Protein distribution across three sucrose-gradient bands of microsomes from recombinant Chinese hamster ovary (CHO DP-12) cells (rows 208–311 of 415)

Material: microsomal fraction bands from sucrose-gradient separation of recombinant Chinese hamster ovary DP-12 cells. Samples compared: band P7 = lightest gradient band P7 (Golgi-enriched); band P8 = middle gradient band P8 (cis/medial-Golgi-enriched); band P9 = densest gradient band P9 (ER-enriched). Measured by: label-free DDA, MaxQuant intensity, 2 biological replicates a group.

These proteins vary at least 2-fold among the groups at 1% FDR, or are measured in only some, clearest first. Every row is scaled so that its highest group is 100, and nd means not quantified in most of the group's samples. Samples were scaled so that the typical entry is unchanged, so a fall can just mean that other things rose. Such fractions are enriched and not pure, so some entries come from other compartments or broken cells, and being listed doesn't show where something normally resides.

{"Symbol": "I79_008629", "Accession": "G3HDP3", "Description": "Sperm-specific antigen 2-like", "band P7": 6, "band P8": 17, "band P9": 100}
{"Symbol": "I79_009035", "Accession": "G3HEP7", "Description": "Catechol O-methyltransferase", "band P7": 6, "band P8": 27, "band P9": 100}
{"Symbol": "I79_008041", "Accession": "G3HC01", "Description": "Tropomyosin alpha-3 chain", "band P7": 5, "band P8": 39, "band P9": 100}
{"Symbol": "I79_005983", "Accession": "G3H6L8", "Description": "Centrosomal protein of 170 kDa", "band P7": 100, "band P8": 30, "band P9": 6}
{"Symbol": "I79_024025", "Accession": "G3IJJ0", "Description": "NHP2-like protein 1", "band P7": 100, "band P8": 59, "band P9": 5}
{"Symbol": "I79_021710", "Accession": "G3IDD4", "Description": "Serpin H1", "band P7": 8, "band P8": 28, "band P9": 100}
{"Symbol": "I79_008318", "Accession": "G3HCV1", "Description": "Coiled-coil domain-containing protein 47", "band P7": "nd", "band P8": 4, "band P9": 100}
{"Symbol": "I79_011669", "Accession": "G3HLS5", "Description": "Mitochondrial import receptor subunit TOM34", "band P7": 100, "band P8": 41, "band P9": 6}
{"Symbol": "I79_001441", "Accession": "G3GUR8", "Description": "Sarcolemmal membrane-associated protein", "band P7": 7, "band P8": 52, "band P9": 100}
{"Symbol": "I79_012731", "Accession": "G3HPL6", "Description": "BAT2 domain-containing protein 1", "band P7": 100, "band P8": 5, "band P9": "nd"}
{"Symbol": "I79_024238", "Accession": "G3IK45", "Description": "GPI transamidase component PIG-S", "band P7": "nd", "band P8": 4, "band P9": 100}
{"Symbol": "I79_006036", "Accession": "G3H6R7", "Description": "Sphingosine-1-phosphate lyase 1", "band P7": 4, "band P8": 31, "band P9": 100}
{"Symbol": "I79_016049", "Accession": "G3HYC4", "Description": "Serine palmitoyltransferase 1", "band P7": 6, "band P8": 46, "band P9": 100}
{"Symbol": "I79_012876", "Accession": "G3HPZ0", "Description": "Vesicle-associated membrane protein 8", "band P7": 100, "band P8": 11, "band P9": 6}
{"Symbol": "I79_016693", "Accession": "G3I027", "Description": "Heat shock protein 75 kDa, mitochondrial", "band P7": "nd", "band P8": 4, "band P9": 100}
{"Symbol": "I79_014825", "Accession": "G3HV48", "Description": "Aladin", "band P7": 6, "band P8": 34, "band P9": 100}
{"Symbol": "I79_009344", "Accession": "G3HFI6", "Description": "ATP-dependent RNA helicase DDX1", "band P7": 100, "band P8": 42, "band P9": 5}
{"Symbol": "I79_010265", "Accession": "G3HI03", "Description": "U4/U6 small nuclear ribonucleoprotein Prp4", "band P7": 100, "band P8": 52, "band P9": 6}
{"Symbol": "I79_005087", "Accession": "G3H487", "Description": "Regulator of nonsense transcripts 1", "band P7": 100, "band P8": 38, "band P9": 7}
{"Symbol": "I79_003770", "Accession": "G3H0V1", "Description": "Microtubule-associated protein 1A", "band P7": 100, "band P8": 5, "band P9": "nd"}
{"Symbol": "I79_016819", "Accession": "G3I0D8", "Description": "NADH-cytochrome b5 reductase", "band P7": 8, "band P8": 35, "band P9": 100}
{"Symbol": "I79_007997", "Accession": "G3HC47", "Description": "Glucosylceramidase", "band P7": 100, "band P8": 6, "band P9": 4}
{"Symbol": "I79_019136", "Accession": "G3I6L2", "Description": "Elongator complex protein 3", "band P7": 100, "band P8": 32, "band P9": 6}
{"Symbol": "I79_009559", "Accession": "G3HG40", "Description": "Eukaryotic translation initiation factor 2A", "band P7": 100, "band P8": 6, "band P9": "nd"}
{"Symbol": "I79_002199", "Accession": "G3GWR8", "Description": "Proteasome endopeptidase complex", "band P7": 100, "band P8": 14, "band P9": 7}
{"Symbol": "I79_011341", "Accession": "G3HKV9", "Description": "Group XV phospholipase A2", "band P7": 5, "band P8": 11, "band P9": 100}
{"Symbol": "I79_005123", "Accession": "G3H4C2", "Description": "Microtubule-associated protein 1S", "band P7": 100, "band P8": 23, "band P9": 6}
{"Symbol": "I79_020049", "Accession": "G3I916", "Description": "UPF0670 protein C8orf55-like", "band P7": 5, "band P8": 17, "band P9": 100}
{"Symbol": "RTCB", "Accession": "G3HGV7", "Description": "tRNA-splicing ligase RtcB homolog", "band P7": 100, "band P8": 25, "band P9": 7}
{"Symbol": "I79_018184", "Accession": "G3I437", "Description": "Agrin", "band P7": 6, "band P8": 10, "band P9": 100}
{"Symbol": "RPS3A", "Accession": "G3HKG8", "Description": "40S ribosomal protein S3a", "band P7": 100, "band P8": 28, "band P9": 7}
{"Symbol": "I79_022658", "Accession": "G3IFY3", "Description": "Tyrosine-protein kinase", "band P7": 6, "band P8": 25, "band P9": 100}
{"Symbol": "I79_007995", "Accession": "G3HC45", "Description": "Secretory carrier-associated membrane protein", "band P7": 100, "band P8": 36, "band P9": 7}
{"Symbol": "I79_007036", "Accession": "G3H9G4", "Description": "ATP-binding cassette sub-family E member 1", "band P7": 100, "band P8": 58, "band P9": 9}
{"Symbol": "I79_002454", "Accession": "G3GXG4", "Description": "Lanosterol 14-alpha demethylase", "band P7": 7, "band P8": 56, "band P9": 100}
{"Symbol": "I79_007683", "Accession": "G3HB62", "Description": "ATP-binding cassette sub-family F member 2", "band P7": 100, "band P8": 33, "band P9": 7}
{"Symbol": "I79_024870", "Accession": "G3ILU8", "Description": "RNA polymerase II-associated protein 3", "band P7": 100, "band P8": 32, "band P9": 5}
{"Symbol": "I79_020822", "Accession": "G3IB34", "Description": "Protein RRP5-like", "band P7": 64, "band P8": 100, "band P9": 7}
{"Symbol": "I79_013775", "Accession": "G3HSE4", "Description": "Proteasome subunit alpha type", "band P7": 100, "band P8": 8, "band P9": 6}
{"Symbol": "I79_001551", "Accession": "G3GV24", "Description": "Kinesin-like protein", "band P7": 100, "band P8": 38, "band P9": 6}
{"Symbol": "I79_004073", "Accession": "G3H1M4", "Description": "Eukaryotic translation initiation factor 2 subunit 1", "band P7": 100, "band P8": 36, "band P9": 4}
{"Symbol": "I79_007540", "Accession": "G3HAT2", "Description": "NMDA receptor-regulated protein 1", "band P7": 100, "band P8": 5, "band P9": "nd"}
{"Symbol": "I79_000610", "Accession": "G3GSJ5", "Description": "Arf-GAP with coiled-coil, ANK repeat and PH domain-containing protein 2", "band P7": 6, "band P8": 36, "band P9": 100}
{"Symbol": "I79_019955", "Accession": "G3I8S7", "Description": "Polyadenylate-binding protein", "band P7": 100, "band P8": 35, "band P9": 5}
{"Symbol": "I79_018161", "Accession": "G3I3Z0", "Description": "Membrane-associated phosphatidylinositol transfer protein 1", "band P7": 7, "band P8": 15, "band P9": 100}
{"Symbol": "I79_012213", "Accession": "G3HN77", "Description": "Polyadenylate-binding protein 4", "band P7": 100, "band P8": 32, "band P9": 8}
{"Symbol": "I79_001389", "Accession": "G3GUM5", "Description": "Condensin complex subunit 1", "band P7": 100, "band P8": 23, "band P9": 6}
{"Symbol": "I79_011610", "Accession": "G3HLM0", "Description": "Dephospho-CoA kinase domain-containing protein", "band P7": 5, "band P8": 22, "band P9": 100}
{"Symbol": "I79_015119", "Accession": "G3HVX5", "Description": "Insulin-like growth factor 2 mRNA-binding protein 3", "band P7": 100, "band P8": 44, "band P9": 7}
{"Symbol": "I79_021028", "Accession": "G3IBK3", "Description": "Emerin", "band P7": 8, "band P8": 54, "band P9": 100}
{"Symbol": "I79_007521", "Accession": "G3HAR3", "Description": "RNA-binding protein 12", "band P7": 100, "band P8": 27, "band P9": 6}
{"Symbol": "I79_023237", "Accession": "G3IHE8", "Description": "Leucine-rich repeat-containing protein 47", "band P7": 100, "band P8": 28, "band P9": 6}
{"Symbol": "I79_012586", "Accession": "G3HP80", "Description": "Vesicle-trafficking protein SEC22b", "band P7": 9, "band P8": 45, "band P9": 100}
{"Symbol": "I79_016530", "Accession": "G3HZM3", "Description": "V-type proton ATPase subunit d 1", "band P7": 100, "band P8": 31, "band P9": 9}
{"Symbol": "I79_000857", "Accession": "G3GT82", "Description": "Prolyl 3-hydroxylase 2", "band P7": "nd", "band P8": 8, "band P9": 100}
{"Symbol": "I79_014182", "Accession": "G3HTF7", "Description": "Myosin-Ic", "band P7": 10, "band P8": 54, "band P9": 100}
{"Symbol": "I79_014249", "Accession": "G3HTM1", "Description": "Kinesin-like protein KIF16B", "band P7": 100, "band P8": 6, "band P9": "nd"}
{"Symbol": "I79_010385", "Accession": "G3HIC5", "Description": "RuvB-like helicase", "band P7": 100, "band P8": 34, "band P9": 6}
{"Symbol": "I79_006077", "Accession": "G3H6V7", "Description": "Lipoprotein lipase", "band P7": 9, "band P8": 36, "band P9": 100}
{"Symbol": "I79_004137", "Accession": "G3H1V2", "Description": "Protein lunapark", "band P7": 6, "band P8": 51, "band P9": 100}
{"Symbol": "I79_002298", "Accession": "G3GX12", "Description": "Tetratricopeptide repeat protein 13", "band P7": "nd", "band P8": 8, "band P9": 100}
{"Symbol": "I79_007062", "Accession": "G3H9I8", "Description": "Caveolin", "band P7": 96, "band P8": 100, "band P9": 8}
{"Symbol": "I79_013848", "Accession": "G3HSL4", "Description": "Elongation factor 2", "band P7": 100, "band P8": 51, "band P9": 11}
{"Symbol": "I79_006187", "Accession": "G3H761", "Description": "Tetratricopeptide repeat protein 37", "band P7": 100, "band P8": 6, "band P9": "nd"}
{"Symbol": "I79_015381", "Accession": "G3HWJ7", "Description": "Protein scribble-like", "band P7": 9, "band P8": 100, "band P9": 88}
{"Symbol": "I79_013265", "Accession": "G3HR05", "Description": "Condensin complex subunit 3", "band P7": 100, "band P8": 28, "band P9": 6}
{"Symbol": "I79_003577", "Accession": "G3H0C2", "Description": "Proteasome subunit alpha type", "band P7": 100, "band P8": 10, "band P9": 6}
{"Symbol": "I79_003884", "Accession": "G3H160", "Description": "Putative ATP-dependent RNA helicase DDX46", "band P7": 100, "band P8": 63, "band P9": 8}
{"Symbol": "I79_008472", "Accession": "G3HD93", "Description": "Cancer-associated gene 1 protein-like", "band P7": 7, "band P8": 94, "band P9": 100}
{"Symbol": "I79_019514", "Accession": "G3I7M1", "Description": "Ataxin-2-like protein", "band P7": 100, "band P8": 31, "band P9": 6}
{"Symbol": "I79_016209", "Accession": "G3HYR8", "Description": "DnaJ-like subfamily C member 17", "band P7": 100, "band P8": 8, "band P9": 8}
{"Symbol": "I79_015441", "Accession": "G3HWS9", "Description": "Phosphatidylinositide phosphatase SAC1", "band P7": 7, "band P8": 23, "band P9": 100}
{"Symbol": "I79_018147", "Accession": "G3I3X6", "Description": "Proteasome endopeptidase complex", "band P7": 100, "band P8": 8, "band P9": 9}
{"Symbol": "I79_000086", "Accession": "G3GRE1", "Description": "Bifunctional aminoacyl-tRNA synthetase", "band P7": 100, "band P8": 26, "band P9": 9}
{"Symbol": "I79_004204", "Accession": "G3H204", "Description": "Syntaxin-12", "band P7": 100, "band P8": 47, "band P9": 10}
{"Symbol": "I79_003886", "Accession": "G3H162", "Description": "Transmembrane emp24 domain-containing protein 9", "band P7": 10, "band P8": 83, "band P9": 100}
{"Symbol": "I79_002145", "Accession": "G3GWL7", "Description": "Ribosomal L1 domain-containing protein 1", "band P7": 63, "band P8": 100, "band P9": 9}
{"Symbol": "I79_013693", "Accession": "G3HS67", "Description": "Heme oxygenase 2", "band P7": 10, "band P8": 39, "band P9": 100}
{"Symbol": "I79_002792", "Accession": "G3GYB7", "Description": "Proteasome subunit beta type-6", "band P7": 100, "band P8": 7, "band P9": "nd"}
{"Symbol": "I79_021541", "Accession": "G3ICY6", "Description": "40S ribosomal protein S17", "band P7": 100, "band P8": 25, "band P9": 7}
{"Symbol": "I79_008143", "Accession": "G3HCD5", "Description": "Golgin subfamily A member 3", "band P7": 81, "band P8": 100, "band P9": 9}
{"Symbol": "I79_014897", "Accession": "G3HVB6", "Description": "Clustered mitochondria protein homolog", "band P7": 100, "band P8": 8, "band P9": "nd"}
{"Symbol": "I79_002440", "Accession": "G3GXF0", "Description": "Essential for reactive oxygen species protein", "band P7": 7, "band P8": 39, "band P9": 100}
{"Symbol": "I79_005710", "Accession": "G3H5W5", "Description": "LIM and SH3 domain protein 1", "band P7": 8, "band P8": 100, "band P9": 27}
{"Symbol": "I79_017592", "Accession": "G3I2F0", "Description": "Kinesin light chain 2", "band P7": 100, "band P8": 83, "band P9": 9}
{"Symbol": "I79_021140", "Accession": "G3IBV7", "Description": "Cytochrome b5", "band P7": 11, "band P8": 42, "band P9": 100}
{"Symbol": "I79_016799", "Accession": "G3I0C0", "Description": "60S ribosomal protein L10", "band P7": 100, "band P8": 61, "band P9": 8}
{"Symbol": "I79_009107", "Accession": "G3HEW0", "Description": "Protein dpy-30-like", "band P7": 100, "band P8": 7, "band P9": 7}
{"Symbol": "I79_017043", "Accession": "G3I100", "Description": "60S ribosomal protein L27", "band P7": 100, "band P8": 53, "band P9": 9}
{"Symbol": "I79_015311", "Accession": "G3HWF4", "Description": "ATP-binding cassette sub-family B member 6, mitochondrial", "band P7": 100, "band P8": 14, "band P9": 10}
{"Symbol": "I79_004870", "Accession": "G3H3P1", "Description": "Ras-related protein Rab-18", "band P7": 11, "band P8": 31, "band P9": 100}
{"Symbol": "I79_009619", "Accession": "G3HG98", "Description": "Mitogen-activated protein-binding protein-interacting protein", "band P7": 100, "band P8": 18, "band P9": 8}
{"Symbol": "I79_009859", "Accession": "G3HGW7", "Description": "40S ribosomal protein S21", "band P7": 100, "band P8": 8, "band P9": 16}
{"Symbol": "H671_1g1934", "Accession": "G3HIS0", "Description": "26S proteasome non-ATPase regulatory subunit 6", "band P7": 100, "band P8": 8, "band P9": "nd"}
{"Symbol": "I79_008062", "Accession": "G3HC19", "Description": "SNARE-associated protein Snapin", "band P7": 100, "band P8": 16, "band P9": 7}
{"Symbol": "I79_008395", "Accession": "G3HD22", "Description": "Trans-2,3-enoyl-CoA reductase", "band P7": 9, "band P8": 43, "band P9": 100}
{"Symbol": "I79_016437", "Accession": "G3HZD7", "Description": "Helicase SKI2W", "band P7": 100, "band P8": 17, "band P9": 7}
{"Symbol": "AIMP2", "Accession": "Q9WVM7", "Description": "Aminoacyl tRNA synthase complex-interacting multifunctional protein 2", "band P7": 100, "band P8": 9, "band P9": 17}
{"Symbol": "I79_000321", "Accession": "G3GS14", "Description": "Transmembrane protein 43", "band P7": 9, "band P8": 45, "band P9": 100}
{"Symbol": "I79_019241", "Accession": "G3I6W3", "Description": "Tapasin", "band P7": 10, "band P8": 50, "band P9": 100}
{"Symbol": "H671_1g1142", "Accession": "G3H495", "Description": "Peptidylprolyl isomerase", "band P7": 10, "band P8": 41, "band P9": 100}
{"Symbol": "I79_005283", "Accession": "G3H4S3", "Description": "Heat shock 70 kDa protein 13", "band P7": 9, "band P8": 79, "band P9": 100}
{"Symbol": "I79_013165", "Accession": "G3HQQ9", "Description": "ATP-binding cassette sub-family F member 1", "band P7": 100, "band P8": 32, "band P9": 10}
{"Symbol": "I79_006488", "Accession": "G3H7Z2", "Description": "Transgelin", "band P7": 11, "band P8": 72, "band P9": 100}